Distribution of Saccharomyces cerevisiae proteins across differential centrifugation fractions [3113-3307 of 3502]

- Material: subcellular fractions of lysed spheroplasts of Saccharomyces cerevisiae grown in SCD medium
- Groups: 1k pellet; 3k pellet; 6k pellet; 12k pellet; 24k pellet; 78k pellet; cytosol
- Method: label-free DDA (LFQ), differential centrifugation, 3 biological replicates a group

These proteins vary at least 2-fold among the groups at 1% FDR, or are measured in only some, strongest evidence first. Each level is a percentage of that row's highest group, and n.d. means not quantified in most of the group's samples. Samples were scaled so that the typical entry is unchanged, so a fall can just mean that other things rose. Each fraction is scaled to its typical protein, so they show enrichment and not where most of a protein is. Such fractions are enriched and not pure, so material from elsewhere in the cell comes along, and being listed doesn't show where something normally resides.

Gene name,Protein name,1k pellet,3k pellet,6k pellet,12k pellet,24k pellet,78k pellet,cytosol
INN1,Ingression protein 1,n.d.,n.d.,n.d.,34,46,100,33
LHP1,La protein homolog,45,58,51,54,59,74,100
SEN54,tRNA-splicing endonuclease subunit SEN54,77,100,34,n.d.,n.d.,n.d.,n.d.
ARC18,Actin-related protein 2/3 complex subunit 3,67,59,46,53,59,100,65
BFA1,Mitotic check point protein BFA1,n.d.,21,100,22,n.d.,n.d.,n.d.
VRG4,GDP-mannose transporter 1,n.d.,n.d.,28,70,100,n.d.,n.d.
YSH1,Endoribonuclease YSH1,57,43,77,85,90,100,47
EGO2,Protein EGO2,38,42,100,38,n.d.,n.d.,n.d.
TPA1,"Prolyl 3,4-dihydroxylase TPA1",48,49,70,82,86,100,95
AIM19,"Altered inheritance of mitochondria protein 19, mitochondrial",47,100,25,n.d.,n.d.,n.d.,n.d.
YJR124C,Uncharacterized membrane protein YJR124C,42,56,100,52,17,n.d.,n.d.
CDC27,Anaphase-promoting complex subunit CDC27,31,22,28,46,53,100,n.d.
YMR102C,WD repeat-containing protein YMR102C,31,21,91,100,51,54,n.d.
SCS22,Vesicle-associated membrane protein-associated protein SCS22,71,100,97,54,31,n.d.,n.d.
TIM17,Mitochondrial import inner membrane translocase subunit TIM17,90,100,39,n.d.,n.d.,n.d.,n.d.
SAW1,Single-strand annealing weakened protein 1,55,52,85,85,100,89,32
FHL1,Pre-rRNA-processing protein FHL1,87,68,84,100,93,99,34
TUL1,Transmembrane E3 ubiquitin-protein ligase 1,30,41,87,100,90,n.d.,n.d.
RSM26,Small ribosomal subunit protein mS42,99,100,34,n.d.,n.d.,n.d.,n.d.
SCW11,Probable family 17 glucosidase SCW11,n.d.,n.d.,35,100,73,n.d.,n.d.
HAL5,Serine/threonine-protein kinase HAL5,56,50,58,59,54,100,40
CBP4,Assembly factor CBP4,86,100,29,n.d.,n.d.,n.d.,n.d.
PSR1,Phosphatase PSR1,95,86,100,97,63,43,24
NSE3,Non-structural maintenance of chromosome element 3,34,46,75,100,87,54,n.d.
TAZ1,Tafazzin,81,100,34,n.d.,n.d.,n.d.,n.d.
SIA1,Protein SIA1,n.d.,44,60,36,37,100,29
NIT2,Deaminated glutathione amidase,89,100,38,n.d.,21,n.d.,35
GUF1,"Translation factor GUF1, mitochondrial",96,100,23,71,n.d.,n.d.,n.d.
CBC2,Nuclear cap-binding protein subunit 2,76,59,47,48,54,77,100
YDR415C,Probable aminopeptidase YDR415C,52,47,69,100,100,33,n.d.
IST1,Vacuolar protein sorting-associated protein IST1,44,51,100,91,74,41,48
TIP41,Type 2A phosphatase activator TIP41,28,23,n.d.,31,25,34,100
BI2,Cytochrome b mRNA maturase bI2,86,100,31,n.d.,n.d.,n.d.,n.d.
COX11,"Cytochrome c oxidase assembly protein COX11, mitochondrial",69,100,28,n.d.,n.d.,n.d.,n.d.
CNE1,Calnexin homolog,64,87,100,37,n.d.,n.d.,n.d.
UBP1,Ubiquitin carboxyl-terminal hydrolase 1,81,90,78,57,47,71,100
YMR087W,Probable ADP-ribose 1''-phosphate phosphatase YML087W,91,100,41,n.d.,n.d.,38,59
YIL161W,Uncharacterized protein YIL161W,33,37,59,75,81,100,19
NOT3,General negative regulator of transcription subunit 3,63,61,66,74,87,100,47
TAH11,Cell division cycle protein CDT1,56,52,72,63,64,100,45
SWD2,COMPASS component SWD2,63,61,53,51,61,100,48
HSH155,U2 snRNP component HSH155,56,39,57,73,100,82,40
PTP2,Tyrosine-protein phosphatase 2,n.d.,n.d.,n.d.,20,n.d.,100,n.d.
DUG3,Probable glutamine amidotransferase DUG3,n.d.,n.d.,21,n.d.,n.d.,n.d.,100
REX3,RNA exonuclease 3,63,46,32,24,37,100,62
DOT1,"Histone-lysine N-methyltransferase, H3 lysine-79 specific",45,n.d.,n.d.,24,38,100,n.d.
MED7,Mediator of RNA polymerase II transcription subunit 7,64,61,43,68,82,100,43
FMN1,Riboflavin kinase,56,59,100,37,n.d.,n.d.,n.d.
SDS3,Transcriptional regulatory protein SDS3,74,49,80,85,98,100,41
RFU1,Regulator of free ubiquitin chains 1,24,45,27,51,100,55,n.d.
PDS5,Sister chromatid cohesion protein PDS5,72,76,83,73,87,100,39
AAC3,"ADP,ATP carrier protein 3",72,100,32,n.d.,n.d.,n.d.,n.d.
MRPL39,Large ribosomal subunit protein bL33m,97,100,30,n.d.,n.d.,n.d.,n.d.
SMF1,Manganese transporter SMF1,88,89,100,82,32,n.d.,n.d.
AIM39,"Altered inheritance of mitochondria protein 39, mitochondrial",77,100,21,n.d.,n.d.,n.d.,n.d.
RAM1,Protein farnesyltransferase subunit beta,38,38,n.d.,23,n.d.,n.d.,100
BUD6,Bud site selection protein 6,42,37,56,100,91,79,76
MIC10,MICOS complex subunit MIC10,77,100,36,n.d.,n.d.,n.d.,n.d.
SFT1,Protein transport protein SFT1,41,39,60,100,92,41,n.d.
BEM3,GTPase-activating protein BEM3,99,70,81,100,51,47,46
JJJ2,J protein JJJ2,45,43,100,28,n.d.,29,n.d.
SRB6,Mediator of RNA polymerase II transcription subunit 22,80,62,60,76,100,90,45
SMC4,Structural maintenance of chromosomes protein 4,80,81,100,90,57,35,74
BRR1,Pre-mRNA-splicing factor BRR1,30,28,42,64,100,n.d.,n.d.
MCH1,Probable transporter MCH1,n.d.,26,100,39,n.d.,n.d.,n.d.
SKO1,CRE-binding bZIP protein SKO1,86,100,84,94,85,79,33
UBC9,SUMO-conjugating enzyme UBC9,30,51,43,51,67,100,79
PER1,Protein PER1,n.d.,54,100,32,n.d.,n.d.,n.d.
PSY4,Serine/threonine-protein phosphatase 4 regulatory subunit 2,31,n.d.,25,32,n.d.,n.d.,100
SIN3,Transcriptional regulatory protein SIN3,80,71,71,74,91,100,46
SEC59,Dolichol kinase,86,100,99,41,n.d.,n.d.,n.d.
PET100,"Protein PET100, mitochondrial",100,74,32,n.d.,n.d.,n.d.,n.d.
HRB1,Serine/arginine (SR)-type shuttling mRNA binding protein HRB1,85,58,50,53,61,100,59
FAR11,Factor arrest protein 11,88,100,95,55,26,n.d.,n.d.
REB1,DNA-binding protein REB1,100,85,69,51,48,35,39
SLP1,Uncharacterized protein SLP1,100,94,72,34,28,n.d.,n.d.
PDE2,"3',5'-cyclic-nucleotide phosphodiesterase 2",45,38,39,40,56,100,60
PET309,Mitochondrial COX1 translation regulator PET309,69,100,22,n.d.,n.d.,n.d.,n.d.
SAN1,Protein SAN1,50,49,64,58,73,35,100
MMT2,Mitochondrial metal transporter 2,86,100,33,n.d.,n.d.,n.d.,n.d.
SLA1,Actin cytoskeleton-regulatory complex protein SLA1,51,50,57,59,51,100,66
YBR241C,Probable metabolite transport protein YBR241C,39,62,100,38,27,n.d.,n.d.
YDL183C,Uncharacterized protein YDL183C,82,100,30,n.d.,n.d.,n.d.,n.d.
YPR003C,Putative sulfate transporter YPR003C,43,53,100,36,n.d.,n.d.,n.d.
ERV41,ER-derived vesicles protein ERV41,75,72,77,100,95,46,n.d.
SSH4,Protein SSH4,n.d.,53,100,50,30,n.d.,n.d.
TOA2,Transcription initiation factor IIA subunit 2,66,60,39,46,46,35,100
NUF2,Kinetochore protein NUF2,88,49,40,43,58,100,53
YPK2,Serine/threonine-protein kinase YPK2/YKR2,45,52,89,100,49,71,34
RPB9,DNA-directed RNA polymerase II subunit RPB9,92,58,37,36,32,42,100
KIP2,Kinesin-like protein KIP2,70,35,47,50,86,100,n.d.
SEC31,Protein transport protein SEC31,56,41,32,74,100,49,76
SSN2,Mediator of RNA polymerase II transcription subunit 13,36,36,37,75,100,73,n.d.
SOV1,"Protein SOV1, mitochondrial",54,100,24,n.d.,n.d.,n.d.,n.d.
SAP30,Transcriptional regulatory protein SAP30,56,42,40,45,69,100,36
POB3,FACT complex subunit POB3,46,61,78,77,100,86,54
YDR381C-A,Uncharacterized mitochondrial outer membrane protein YDR381C-A,90,100,35,n.d.,n.d.,n.d.,n.d.
GEP4,"Phosphatidylglycerophosphatase GEP4, mitochondrial",75,100,32,n.d.,n.d.,n.d.,n.d.
PET8,Putative mitochondrial carrier protein PET8,71,100,31,n.d.,n.d.,n.d.,n.d.
PSR2,Probable phosphatase PSR2,100,66,73,46,47,56,39
RAV1,Regulator of V-ATPase in vacuolar membrane protein 1,30,34,24,33,43,100,56
SNU114,Pre-mRNA-splicing factor SNU114,61,52,61,73,88,100,47
MLH1,DNA mismatch repair protein MLH1,57,46,29,26,54,100,31
GVP36,Protein GVP36,54,49,50,71,80,100,66
BCH2,Protein BCH2,31,35,31,65,81,100,n.d.
LSB3,LAS seventeen-binding protein 3,47,39,56,82,83,100,57
PRM8/PRM9,Pheromone-regulated membrane protein 8,58,51,100,91,75,22,n.d.
MDM12,Mitochondrial distribution and morphology protein 12,64,100,36,n.d.,n.d.,n.d.,n.d.
YHL008C,Uncharacterized transporter YHL008C,99,83,100,83,40,n.d.,n.d.
CPR4,Peptidyl-prolyl cis-trans isomerase CPR4,60,85,100,75,34,n.d.,n.d.
GCN2,eIF-2-alpha kinase GCN2,27,63,51,31,45,100,38
DIG2,Down-regulator of invasive growth 2,n.d.,n.d.,32,42,64,100,43
YGL108C,Uncharacterized protein YGL108C,97,100,69,55,32,34,n.d.
YPS1,Aspartic proteinase 3,51,59,100,85,36,n.d.,n.d.
RPC53,DNA-directed RNA polymerase III subunit RPC4,56,35,51,68,84,100,40
MUD1,U1 small nuclear ribonucleoprotein A,57,69,45,77,99,100,33
ATP10,Mitochondrial ATPase complex subunit ATP10,77,100,31,n.d.,n.d.,n.d.,n.d.
RCF1,"Respiratory supercomplex factor 1, mitochondrial",97,100,35,n.d.,n.d.,n.d.,n.d.
NRD1,Protein NRD1,100,78,79,77,92,78,45
GPB2,Guanine nucleotide-binding protein subunit beta 2,27,52,55,100,93,43,n.d.
AGE1,ADP-ribosylation factor GTPase-activating protein effector protein 1,35,n.d.,31,36,51,100,36
FYV4,Small ribosomal subunit protein mS41,75,100,36,n.d.,n.d.,n.d.,n.d.
ZTA1,Probable quinone oxidoreductase,85,87,60,63,69,100,43
MNL1,ER degradation-enhancing alpha-mannosidase-like protein 1,85,98,100,48,n.d.,n.d.,n.d.
RPS21A,Small ribosomal subunit protein eS21A,52,27,35,50,66,100,61
MGS1,DNA-dependent ATPase MGS1,33,41,33,35,47,100,n.d.
INA22,Inner membrane assembly complex subunit 22,92,100,31,n.d.,n.d.,n.d.,n.d.
CYB2,L-lactate dehydrogenase (cytochrome),78,100,28,n.d.,n.d.,n.d.,n.d.
YHR078W,Uncharacterized protein YHR078W,23,45,39,97,100,32,n.d.
JJJ3,Diphthamide biosynthesis protein 4,n.d.,n.d.,n.d.,28,42,45,100
LAG2,Cullin-associated NEDD8-dissociated protein 1 homolog,34,n.d.,22,22,23,23,100
RTT107,Regulator of Ty1 transposition protein 107,49,37,57,55,65,100,58
ESL2,EST/SMG-like protein 2,n.d.,30,57,100,70,79,45
SSD1,Protein SSD1,40,30,43,49,67,100,35
TAO3,Cell morphogenesis protein PAG1,43,51,89,100,86,48,n.d.
LRG1,Rho-GTPase-activating protein LRG1,31,25,45,54,39,21,100
PRP40,Pre-mRNA-processing protein PRP40,76,74,71,80,100,61,24
YAF9,Protein AF-9 homolog,45,68,60,60,71,100,36
RNH1,Ribonuclease H,66,49,33,32,28,100,32
YRF1-6/YRF1-7/YRF1-3/…,Y' element ATP-dependent helicase protein 1 copy 6,86,93,98,100,97,45,n.d.
TEX1,Protein TEX1,79,51,39,55,82,100,30
LDO45,Lipid droplet organization protein LDO45,96,100,60,40,36,n.d.,n.d.
YIL067C,Uncharacterized protein YIL067C,n.d.,n.d.,41,95,100,29,n.d.
YHC1,U1 small nuclear ribonucleoprotein C,71,47,66,63,78,100,31
MLF3,Protein MLF3,n.d.,n.d.,34,53,45,n.d.,100
IST3,U2 snRNP component IST3,42,n.d.,28,30,45,100,56
PEX6,Peroxisomal ATPase PEX6,80,55,35,43,41,n.d.,100
HIR2,Protein HIR2,46,42,67,93,100,61,n.d.
PRM5,Pheromone-regulated membrane protein 5,63,55,83,100,37,n.d.,59
SPP1,COMPASS component SPP1,64,38,n.d.,30,41,100,41
ORC3,Origin recognition complex subunit 3,29,33,59,73,100,59,n.d.
BST1,GPI inositol-deacylase,55,70,100,73,47,n.d.,n.d.
FDO1,Protein FDO1,53,n.d.,59,77,100,87,39
YPL107W,"UPF0651 protein YPL107W, mitochondrial",83,100,35,n.d.,n.d.,n.d.,n.d.
MYO2,Myosin-2,100,81,76,69,82,47,53
PRR1,Serine/threonine-protein kinase PRR1,48,46,42,33,43,100,65
ORC6,Origin recognition complex subunit 6,31,46,60,100,76,38,n.d.
PSD2,Phosphatidylserine decarboxylase proenzyme 2,37,43,45,49,57,100,38
TDA11,Topoisomerase I damage affected protein 11,33,n.d.,60,93,100,49,n.d.
PGD1,Mediator of RNA polymerase II transcription subunit 3,57,41,49,62,85,100,36
BRE2,COMPASS component BRE2,95,84,n.d.,37,62,100,94
IXR1,Intrastrand cross-link recognition protein,42,42,70,85,100,83,51
SWI6,Regulatory protein SWI6,100,69,44,42,36,32,53
GFD1,mRNA transport factor GFD1,55,50,81,61,52,100,36
LYS14,Lysine biosynthesis regulatory protein LYS14,32,30,38,62,98,100,33
FRK1,Fatty acyl-CoA synthetase and RNA processing-associated kinase 1,51,45,100,79,65,48,32
ISA2,Iron-sulfur assembly protein 2,83,100,33,n.d.,n.d.,n.d.,n.d.
DCG1,Protein DCG1,n.d.,n.d.,30,n.d.,n.d.,n.d.,100
DSC3,DSC E3 ubiquitin ligase complex subunit 3,n.d.,42,65,100,86,46,n.d.
FLC1,Flavin carrier protein 1,78,67,96,100,48,n.d.,n.d.
COQ5,"2-methoxy-6-polyprenyl-1,4-benzoquinol methylase, mitochondrial",94,100,34,n.d.,n.d.,n.d.,n.d.
THI7/THI72,Thiamine transporter,41,44,51,58,25,100,45
DPB4,DNA polymerase epsilon subunit D,74,85,92,100,96,50,46
SYF2,Pre-mRNA-splicing factor SYF2,n.d.,n.d.,39,49,67,100,49
BNI5,Bud neck protein 5,100,85,72,62,47,46,80
APS3,AP-3 complex subunit sigma,52,40,34,43,59,100,73
ZRG17,Protein ZRG17,62,71,100,83,63,27,n.d.
TY1B-OL,Transposon Ty1-OL Gag-Pol polyprotein,73,71,43,100,95,28,n.d.
INA17,Inner membrane assembly complex subunit 17,86,100,35,n.d.,n.d.,n.d.,n.d.
SMB1,Small nuclear ribonucleoprotein-associated protein B,88,44,60,69,98,100,58
STE11,Serine/threonine-protein kinase STE11,29,29,92,62,74,100,60
CUL3,Cullin-3,51,40,33,60,69,100,71
MDH2,"Malate dehydrogenase, cytoplasmic",93,100,75,81,63,52,47
GRX8,Glutaredoxin-8,n.d.,n.d.,29,34,n.d.,n.d.,100
PHO4,Phosphate system positive regulatory protein PHO4,30,67,80,95,94,100,n.d.
BRF1,Transcription factor IIIB 70 kDa subunit,100,100,97,55,49,37,68
ESA1,Histone acetyltransferase ESA1,39,44,41,49,61,100,n.d.
YKL091C,CRAL-TRIO domain-containing protein YKL091C,42,29,39,38,47,100,58
CEP3,Centromere DNA-binding protein complex CBF3 subunit B,37,50,79,100,96,95,n.d.
PEF1,Peflin,65,59,82,100,74,48,n.d.
YPT35,Endosomal/vacuolar adapter protein YPT35,60,76,100,52,42,n.d.,n.d.
PUB1,Nuclear and cytoplasmic polyadenylated RNA-binding protein PUB1,100,61,61,54,53,43,44
CRD1,Cardiolipin synthase (CMP-forming),74,100,36,n.d.,n.d.,n.d.,n.d.
RRG9,"Required for respiratory growth protein 9, mitochondrial",90,100,31,n.d.,n.d.,n.d.,n.d.
YJL206C,Putative transcriptional regulatory protein YJL206C,46,36,46,82,100,44,n.d.